Title: Liver proteome of female mice on low-fat or fast food-mimicking diet with housing-temperature crossover

Female mice were fed either a low-fat control diet or a fast food-mimicking diet high in fat, sugar and cholesterol for 24 weeks, a regimen that induces steatohepatitis (MASH). Diet-fed mice spent the first 16 weeks at standard room temperature (22 °C) or thermoneutrality (30 °C), then either stayed or switched for the last 8 weeks. Thermoneutral housing removes cold stress, so mice spend less energy on heat production, and is used to make metabolic disease in mice more like that in humans. Whole liver was analysed by label-free data-independent proteomics.

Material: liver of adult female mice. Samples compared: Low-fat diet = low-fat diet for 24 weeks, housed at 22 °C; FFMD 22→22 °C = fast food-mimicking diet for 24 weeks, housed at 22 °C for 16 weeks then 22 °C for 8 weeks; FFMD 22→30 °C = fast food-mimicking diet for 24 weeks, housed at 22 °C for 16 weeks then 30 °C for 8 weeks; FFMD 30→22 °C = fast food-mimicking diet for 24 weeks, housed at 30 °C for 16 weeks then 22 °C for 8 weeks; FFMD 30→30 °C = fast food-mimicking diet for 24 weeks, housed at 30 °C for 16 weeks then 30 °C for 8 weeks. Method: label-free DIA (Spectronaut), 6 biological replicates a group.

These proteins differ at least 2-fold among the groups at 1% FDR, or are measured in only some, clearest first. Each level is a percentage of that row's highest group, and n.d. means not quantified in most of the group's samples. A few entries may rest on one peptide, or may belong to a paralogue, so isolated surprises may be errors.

- Abca2 – ATP-binding cassette sub-family A member 2 [P41234]	Low-fat diet = 100, FFMD 22→22 °C = 29, FFMD 22→30 °C = 26, FFMD 30→22 °C = 16, FFMD 30→30 °C = 18
- Idi1 – Isopentenyl-diphosphate Delta-isomerase 1 [P58044]	Low-fat diet = 100, FFMD 22→22 °C = 32, FFMD 22→30 °C = 65, FFMD 30→22 °C = 40, FFMD 30→30 °C = 70
- Cyria – CYFIP-related Rac1 interactor A [Q8BHZ0]	Low-fat diet = 32, FFMD 22→22 °C = 96, FFMD 22→30 °C = 99, FFMD 30→22 °C = 72, FFMD 30→30 °C = 100
- Dio1 – Type I iodothyronine deiodinase [Q61153]	Low-fat diet = 93, FFMD 22→22 °C = 100, FFMD 22→30 °C = 34, FFMD 30→22 °C = 89, FFMD 30→30 °C = 55
- Lgals3 – Galectin-3 [P16110]	Low-fat diet = 30, FFMD 22→22 °C = 100, FFMD 22→30 °C = 81, FFMD 30→22 °C = 96, FFMD 30→30 °C = 89
- C1qc – Complement C1q subcomponent subunit C [Q02105]	Low-fat diet = 36, FFMD 22→22 °C = 100, FFMD 22→30 °C = 91, FFMD 30→22 °C = 96, FFMD 30→30 °C = 99
- Sparc – SPARC [P07214]	Low-fat diet = 39, FFMD 22→22 °C = 99, FFMD 22→30 °C = 87, FFMD 30→22 °C = 100, FFMD 30→30 °C = 93
- Fdps – Farnesyl pyrophosphate synthase [Q920E5]	Low-fat diet = 99, FFMD 22→22 °C = 42, FFMD 22→30 °C = 100, FFMD 30→22 °C = 48, FFMD 30→30 °C = 94
- Lpcat2 – Lysophosphatidylcholine acyltransferase 2 [Q8BYI6]	Low-fat diet = 38, FFMD 22→22 °C = 97, FFMD 22→30 °C = 89, FFMD 30→22 °C = 100, FFMD 30→30 °C = 91
- Syk – Tyrosine-protein kinase SYK [P48025]	Low-fat diet = 39, FFMD 22→22 °C = 85, FFMD 22→30 °C = 81, FFMD 30→22 °C = 100, FFMD 30→30 °C = 92
- Crip1 – Cysteine-rich protein 1 [P63254]	Low-fat diet = 45, FFMD 22→22 °C = 100, FFMD 22→30 °C = 59, FFMD 30→22 °C = 72, FFMD 30→30 °C = 57

Proteins of macrophages and other immune cells, such as galectin-3, complement C1q, SYK and LPCAT2, are lowest on the low-fat diet, as is SPARC, consistent with inflammatory infiltration and matrix remodelling in diet-induced steatohepatitis. The mevalonate-pathway enzyme farnesyl pyrophosphate synthase is high on the low-fat diet and in groups that ended at 30 °C, but lower in groups that ended at 22 °C. Part of the change may reflect altered cell composition of the liver and not only changes within hepatocytes.